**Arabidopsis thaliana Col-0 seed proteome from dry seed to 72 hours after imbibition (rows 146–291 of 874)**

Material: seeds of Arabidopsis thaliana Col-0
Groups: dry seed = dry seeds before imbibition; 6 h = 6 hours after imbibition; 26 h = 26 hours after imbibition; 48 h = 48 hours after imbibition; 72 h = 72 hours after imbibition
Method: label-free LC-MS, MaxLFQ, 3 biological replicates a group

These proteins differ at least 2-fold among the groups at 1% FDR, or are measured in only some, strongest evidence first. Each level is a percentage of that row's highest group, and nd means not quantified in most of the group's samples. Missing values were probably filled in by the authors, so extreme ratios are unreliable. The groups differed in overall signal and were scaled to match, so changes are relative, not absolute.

| Gene | Accession | Protein | dry seed | 6 h | 26 h | 48 h | 72 h |
| --- | --- | --- | --- | --- | --- | --- | --- |
| OBAP1A | Q9ZVY7 | Oil body-associated protein 1A | 100 | 98 | 70 | 32 | 20 |
| At4g36195 | Q683F9 | Prolyl carboxypeptidase like protein | 100 | 96 | 71 | 29 | 15 |
| RPL24 | P92959 | Large ribosomal subunit protein uL24c | 3 | 3 | 3 | 14 | 100 |
| CPN60B2 | Q9LJE4 | Chaperonin 60 subunit beta 2, chloroplastic | 4 | 3 | 8 | 51 | 100 |
| MLP28 | Q9SSK9 | MLP-like protein 28 | 10 | 5 | 5 | 47 | 100 |
| AT4G04460 | F4JGD2 | Aspartic proteinase A3 | 93 | 100 | 69 | 27 | 10 |
| RGGC | Q9LVT8 | RGG repeats nuclear RNA binding protein C | 5 | 9 | 21 | 71 | 100 |
| CATHB3 | Q94K85 | Cathepsin B-like protease 3 | 5 | 7 | 81 | 100 | 45 |
| AIM1 | Q9ZPI6 | Peroxisomal fatty acid beta-oxidation multifunctional protein AIM1 | 100 | 98 | 68 | 51 | 8 |
| PGIC | P34795 | Glucose-6-phosphate isomerase, cytosolic | 100 | 91 | 80 | 45 | 5 |
| RPL18C | Q940B0 | Large ribosomal subunit protein eL18x | 7 | 6 | 100 | 67 | 2 |
| AT2S4 | P15460 | 2S seed storage protein 4 | 97 | 100 | 83 | 30 | 10 |
| At4g12130 | Q8L733 | Putative transferase At4g12130, mitochondrial | 85 | 100 | 50 | 9 | 6 |
| CPN10-2 | O80504 | 10 kDa chaperonin 2, chloroplastic | 7 | 7 | 7 | 40 | 100 |
| At2g34700 | O64586 | Pollen Ole e 1 allergen and extensin family protein | 100 | 98 | 78 | 32 | 18 |
| AT2G19480 | F4ISI7 | Nucleosome assembly protein 1 | 5 | 5 | 36 | 100 | 75 |
| HOL1 | Q0WP12 | Thiocyanate methyltransferase 1 | 5 | 7 | 6 | 67 | 100 |
| FER2 | Q9SRL5 | Ferritin-2, chloroplastic | 82 | 100 | 60 | 19 | 12 |
| HSP90-5 | Q9SIF2 | Heat shock protein 90-5, chloroplastic | 3 | 14 | 46 | 100 | 63 |
| PCK1 | Q9T074 | Phosphoenolpyruvate carboxykinase (ATP) 1 | 13 | 16 | 59 | 100 | 39 |
| AT4G35450 | F4JN13 | Ankyrin repeat domain-containing protein 2 | 5 | 2 | 15 | 41 | 100 |
| PME3 | O49006 | Pectinesterase/pectinesterase inhibitor 3 | 6 | 6 | 16 | 74 | 100 |
| PSAE1 | Q9S831 | Photosystem I reaction center subunit IV A, chloroplastic | 6 | 5 | 3 | 9 | 100 |
| AXS2 | Q9SGE0 | UDP-D-apiose/UDP-D-xylose synthase 2 | 10 | 11 | 3 | 96 | 100 |
| HTR2 | P59226 | Histone H3.1 | 5 | 9 | 6 | 63 | 100 |
| NDPK2 | O64903 | Nucleoside diphosphate kinase II, chloroplastic | 14 | 5 | 12 | 31 | 100 |
| TIL | Q9FGT8 | Temperature-induced lipocalin-1 | 99 | 100 | 64 | 27 | 19 |
| PXG2 | Q9FLN9 | Peroxygenase 2 | 80 | 100 | 76 | 25 | 7 |
| At3g16190 | Q93Z51 | Probable inactive nicotinamidase At3g16190 | 100 | 94 | 53 | 18 | 7 |
| RBCS-1A | P10795 | Ribulose bisphosphate carboxylase small subunit 1A, chloroplastic | 24 | 23 | 13 | 26 | 100 |
| At3g62530 | Q94K48 | ARM repeat superfamily protein | 5 | 5 | 61 | 96 | 100 |
| RD19D | Q8VYS0 | Probable cysteine protease RD19D | 100 | 62 | 44 | 9 | 4 |
| MBG8.2 | Q9FFV1 | At5g54760 | 42 | 8 | 9 | 48 | 100 |
| At4g27450 | Q93V62 | AT4g27450/F27G19_50 | 41 | 87 | 100 | 49 | 4 |
| CP29B | Q9ZUU4 | RNA-binding protein CP29B, chloroplastic | 4 | 5 | 6 | 49 | 100 |
| At1g47980 | F4HWR0 | Desiccation-like protein | 93 | 100 | 78 | 32 | 11 |
| AER | Q39172 | NADPH-dependent oxidoreductase 2-alkenal reductase | 86 | 100 | 63 | 27 | 14 |
| At2g18540 | F4IQK5 | Vicilin-like seed storage protein At2g18540 | 100 | 91 | 72 | 34 | 15 |
| JAL4 | Q9LQ31 | Jacalin-related lectin 4 | 8 | 24 | 100 | 98 | 86 |
| PAP85 | Q9LUJ7 | Vicilin-like seed storage protein At3g22640 | 80 | 100 | 79 | 32 | 18 |
| At4g21020 | Q9SUB2 | Late embryogenesis abundant protein (LEA) family protein | 98 | 100 | 65 | 29 | 21 |
| AAO1 | Q7G193 | Indole-3-acetaldehyde oxidase | 91 | 100 | 78 | 27 | 5 |
| RH3 | Q8L7S8 | DEAD-box ATP-dependent RNA helicase 3, chloroplastic | 5 | 4 | 4 | 100 | 24 |
| RACK1B | Q9C4Z6 | Small ribosomal subunit protein RACK1y | 8 | 10 | 66 | 100 | 56 |
| XERO2 | P42758 | Dehydrin Xero 2 | 93 | 100 | 62 | 22 | 1 |
| At5g44310 | Q3E8H9 | Late embryogenesis abundant protein (LEA) family protein | 100 | 96 | 71 | 28 | 16 |
| APS1 | Q9LIK9 | ATP sulfurylase 1, chloroplastic | 4 | 12 | 39 | 85 | 100 |
| GLN1-5 | Q8GXW5 | Glutamine synthetase cytosolic isozyme 1-5 | 100 | 91 | 65 | 30 | 19 |
| ALDH7B4 | Q9SYG7 | Aldehyde dehydrogenase family 7 member B4 | 100 | 94 | 68 | 29 | 8 |
| GDH1 | Q43314 | Glutamate dehydrogenase 1 | 99 | 100 | 79 | 40 | 17 |
| PSBQ1 | Q9XFT3 | Oxygen-evolving enhancer protein 3-1, chloroplastic | 5 | 8 | 3 | 4 | 100 |
| DGR2 | Q94F20 | Protein DUF642 L-GALACTONO-1,4-LACTONE-RESPONSIVE GENE 2 | 4 | 6 | 100 | 53 | 31 |
| AT3G52880 | F4J849 | Probable monodehydroascorbate reductase, cytoplasmic isoform 3 | 4 | 3 | 11 | 37 | 100 |
| PER69 | Q96511 | Peroxidase 69 | 10 | 9 | 9 | 90 | 100 |
| GLX1 | O65398 | Lactoylglutathione lyase GLX1 | 100 | 98 | 65 | 29 | 20 |
| GRXC1 | Q8L8T2 | Glutaredoxin-C1 | 94 | 100 | 72 | 35 | 18 |
| At5g06290 | Q9C5R8 | 2-Cys peroxiredoxin BAS1-like, chloroplastic | 10 | 54 | 3 | 5 | 100 |
| RD21B | Q9FMH8 | Probable cysteine protease RD21B | 8 | 11 | 7 | 94 | 100 |
| FIB2 | Q94AH9 | rRNA 2'-O-methyltransferase fibrillarin 2 | 8 | 8 | 87 | 100 | 27 |
| GSTF10 | P42761 | Glutathione S-transferase F10 | 5 | 5 | 6 | 35 | 100 |
| HSP70-9 | Q8GUM2 | Heat shock 70 kDa protein 9, mitochondrial | 3 | 11 | 51 | 100 | 59 |
| CLPT1 | Q93WL3 | ATP-dependent Clp protease ATP-binding subunit CLPT1, chloroplastic | 10 | 6 | 5 | 38 | 100 |
| LPD2 | F4JLP5 | Dihydrolipoyl dehydrogenase 2, chloroplastic | 100 | 93 | 62 | 26 | 11 |
| RPS27D | Q8L953 | Small ribosomal subunit protein eS27w | 14 | 15 | 11 | 100 | 5 |
| FBA2 | Q944G9 | Fructose-bisphosphate aldolase 2, chloroplastic | 30 | 27 | 18 | 28 | 100 |
| FDH1 | Q9S7E4 | Formate dehydrogenase, chloroplastic/mitochondrial | 98 | 100 | 80 | 41 | 22 |
| CRL1 | O22809 | NAD(P)-binding Rossmann-fold superfamily protein | 100 | 95 | 72 | 30 | 14 |
| SSU1 | Q9ZW85 | 3-isopropylmalate dehydratase small subunit 1 | 7 | 11 | 24 | 41 | 100 |
| DSI-1VOC | Q9LQP1 | Dessication-induced 1VOC superfamily protein | 97 | 100 | 66 | 29 | 22 |
| RPL36B | Q9M352 | Large ribosomal subunit protein eL36y | 14 | 10 | 29 | 79 | 100 |
| ATTI2 | O22866 | Defensin-like protein 193 | 96 | 93 | 100 | 45 | 14 |
| TRA2 | Q9LYR4 | Aldolase-type TIM barrel family protein | 96 | 100 | 74 | 40 | 20 |
| LEA | Q96261 | Probable dehydrin LEA | 80 | 100 | 73 | 34 | 12 |
| CAD1 | Q9CAI3 | Probable cinnamyl alcohol dehydrogenase 1 | 96 | 100 | 77 | 31 | 15 |
| TUFA | P17745 | Elongation factor Tu, chloroplastic | 20 | 20 | 21 | 44 | 100 |
| AT2S1 | P15457 | 2S seed storage protein 1 | 100 | 67 | 46 | 10 | 7 |
| LGALDH | O81884 | L-galactose dehydrogenase | 100 | 98 | 63 | 16 | 6 |
| At4g03200 | F4JI64 | Catalytics | 100 | 80 | 56 | 23 | 5 |
| TKL-2 | F4IW47 | Transketolase-2, chloroplastic | 100 | 96 | 44 | 17 | 7 |
| PGM1 | O04499 | 2,3-bisphosphoglycerate-independent phosphoglycerate mutase 1 | 15 | 33 | 32 | 67 | 100 |
| PIN1 | Q9SL42 | Peptidyl-prolyl cis-trans isomerase Pin1 | 8 | 7 | 6 | 26 | 100 |
| CML13 | Q94AZ4 | Probable calcium-binding protein CML13 | 12 | 7 | 9 | 49 | 100 |
| GDH3 | Q9LQL0 | Glycine cleavage system H protein 3, mitochondrial | 11 | 11 | 9 | 7 | 100 |
| USP | F4J5V2 | Adenine nucleotide alpha hydrolases-like superfamily protein | 100 | 95 | 66 | 31 | 17 |
| ASP1 | P46643 | Aspartate aminotransferase, mitochondrial | 13 | 14 | 45 | 100 | 33 |
| SCPL19 | Q8VZU3 | Serine carboxypeptidase-like 19 | 100 | 88 | 73 | 20 | 5 |
| CBSCBS2 | Q9CAR3 | SNF1-related protein kinase regulatory subunit gamma-1-like | 85 | 100 | 66 | 25 | 4 |
| At5g26280 | Q93Z83 | AT5g26280/T19G15_130 | 10 | 8 | 8 | 100 | 86 |
| LHB1B2 | Q39141 | Chlorophyll a-b binding protein, chloroplastic | 4 | 4 | 5 | 6 | 100 |
| At3g15260 | Q9LDA7 | Probable protein phosphatase 2C 39 | 100 | 97 | 64 | 32 | 23 |
| RPS16-1 | O65686 | Small ribosomal subunit protein bS16cy | 12 | 7 | 11 | 48 | 100 |
| BGLC3 | Q0WNW0 | Glycosyl hydrolase family protein | 100 | 97 | 29 | 10 | 4 |
| CAR7 | Q9SSL1 | Protein C2-DOMAIN ABA-RELATED 7 | 100 | 81 | 75 | 25 | 8 |
| At3g26450 | Q9LIN0 | Major latex protein, putative | 16 | 8 | 10 | 4 | 100 |
| At1g66430 | Q9C524 | Probable fructokinase-6, chloroplastic | 100 | 90 | 57 | 21 | 16 |
| AOR | Q9ZUC1 | NADPH-dependent alkenal/one oxidoreductase, chloroplastic | 4 | 5 | 7 | 18 | 100 |
| FSD1 | P21276 | Superoxide dismutase [Fe] 1, chloroplastic | 100 | 99 | 63 | 48 | 9 |
| At1g10590 | Q93W05 | At1g10590/F20B24_1 | 7 | 9 | 20 | 19 | 100 |
| ECT2 | F4JDC2 | YTH domain-containing family protein | 10 | 14 | 66 | 100 | 54 |
| BGAL6 | Q9FFN4 | Beta-galactosidase 6 | 100 | 38 | 31 | 4 | 4 |
| At1g24360 | P33207 | 3-oxoacyl-[acyl-carrier-protein] reductase, chloroplastic | 100 | 92 | 68 | 30 | 19 |
| RPS20 | Q9ASV6 | Small ribosomal subunit protein bS20c | 7 | 9 | 10 | 5 | 100 |
| At1g14810 | Q8VYI4 | aspartate-semialdehyde dehydrogenase | 9 | 4 | 11 | 37 | 100 |
| ATS3 | B9DGU8 | AT5G07190 protein | 63 | 100 | 67 | 35 | 23 |
| CYP18-3 | P34790 | Peptidyl-prolyl cis-trans isomerase CYP18-3 | 100 | 94 | 63 | 35 | 27 |
| TIG | Q8S9L5 | Trigger factor-like protein TIG, Chloroplastic | 6 | 5 | 7 | 35 | 100 |
| HDT2 | Q56WH4 | Histone deacetylase HDT2 | 100 | 4 | 11 | 51 | 13 |
| AGO4 | Q9ZVD5 | Protein argonaute 4 | 100 | 67 | 75 | 31 | 7 |
| RABG3F | Q9LS94 | Ras-related protein RABG3f | 100 | 62 | 67 | 47 | 4 |
| UMK3 | O04905 | UMP-CMP kinase 3 | 14 | 6 | 20 | 57 | 100 |
| BXL2 | Q94KD8 | Probable beta-D-xylosidase 2 | 5 | 5 | 5 | 100 | 37 |
| rpl2-A | P56791 | Large ribosomal subunit protein uL2cz/uL2cy | 9 | 14 | 10 | 41 | 100 |
| rpl14 | P56792 | Large ribosomal subunit protein uL14c | 6 | 8 | 8 | 39 | 100 |
| AT5G18380 | A8MRX2 | 40S ribosomal protein S16-3 | 100 | 91 | 100 | 85 | 12 |
| AGD2 | Q84M96 | Probable aldo-keto reductase 2 | 100 | 88 | 68 | 32 | 22 |
| AT2G29300 | F4IKL5 | Tropinone reductase homolog At2g29300 | 100 | 88 | 77 | 13 | 7 |
| AT1G47540 | F4HTA0 | Defensin-like protein 192 | 100 | 95 | 86 | 46 | 21 |
| KAS1 | P52410 | 3-oxoacyl-[acyl-carrier-protein] synthase I, chloroplastic | 100 | 100 | 63 | 35 | 27 |
| XYLA | Q9FKK7 | Xylose isomerase | 100 | 100 | 88 | 50 | 25 |
| At5g24490 | Q94K97 | 30S ribosomal protein | 22 | 8 | 7 | 75 | 100 |
| MDAR2 | Q93WJ8 | Monodehydroascorbate reductase 2 | 3 | 4 | 2 | 50 | 100 |
| RPS6A | O48549 | Small ribosomal subunit protein eS6z | 2 | 10 | 32 | 100 | 89 |
| At4g23680 | Q9SUQ9 | AT4g23680/F9D16_150 | 38 | 34 | 27 | 16 | 100 |
| TUBA4 | Q0WV25 | Tubulin alpha-4 chain | 17 | 10 | 51 | 100 | 80 |
| AT4G39200 | B3H4B6 | 40S ribosomal protein S25-4 | 9 | 6 | 28 | 73 | 100 |
| PER1 | O04005 | 1-Cys peroxiredoxin PER1 | 94 | 100 | 82 | 48 | 25 |
| OMT1 | Q9FK25 | Flavone 3'-O-methyltransferase 1 | 12 | 9 | 11 | 45 | 100 |
| VEP1 | Q9STX2 | 3-oxo-Delta(4,5)-steroid 5-beta-reductase | 90 | 81 | 100 | 28 | 7 |
| CP33 | Q39061 | RNA-binding protein CP33, chloroplastic | 11 | 10 | 6 | 55 | 100 |
| CYCLASE1 | Q93V74 | Cyclase-like protein 1 | 100 | 95 | 65 | 31 | 17 |
| AT5G02870 | F4KDU5 | 60S ribosomal protein L4-2 | 11 | 4 | 59 | 100 | 94 |
| CYOP | Q949P2 | Probable cytosolic oligopeptidase A | 100 | 89 | 78 | 41 | 12 |
| At3g11930 | F4J8J7 | Adenine nucleotide alpha hydrolases-like superfamily protein | 94 | 100 | 75 | 40 | 20 |
| BIP2 | Q39043 | Heat shock 70 kDa protein BIP2 | 100 | 98 | 18 | 10 | 14 |
| PYR1 | O49686 | Abscisic acid receptor PYR1 | 16 | 14 | 69 | 100 | 84 |
| CCT5 | O04450 | T-complex protein 1 subunit epsilon | 64 | 77 | 100 | 30 | 8 |
| SAL1 | Q42546 | 3'(2'),5'-bisphosphate nucleotidase 1 | 10 | 11 | 7 | 100 | 27 |
| F18E5.200 | O65423 | AT4g21580/F18E5_200 | 97 | 100 | 72 | 24 | 18 |
| GLO1 | Q9LRR9 | Glycolate oxidase 1 | 7 | 13 | 8 | 18 | 100 |
| SCS | Q9T0I9 | Calcium-binding EF-hand family protein | 100 | 96 | 78 | 42 | 14 |
| COX6B-1 | Q9S7L9 | Cytochrome c oxidase subunit 6b-1 | 28 | 12 | 10 | 97 | 100 |
| RPL34B | Q9FE65 | Large ribosomal subunit protein eL34y | 9 | 7 | 51 | 100 | 64 |
| GLY3 | Q9C8L4 | Persulfide dioxygenase ETHE1 homolog, mitochondrial | 15 | 11 | 51 | 100 | 79 |
| CSY4 | P20115 | Citrate synthase 4, mitochondrial | 95 | 100 | 99 | 50 | 22 |
| PATL2 | Q56ZI2 | Patellin-2 | 9 | 6 | 4 | 58 | 100 |
| At5g66090 | Q9FKX3 | Cell wall integrity/stress response component | 100 | 78 | 55 | 21 | 19 |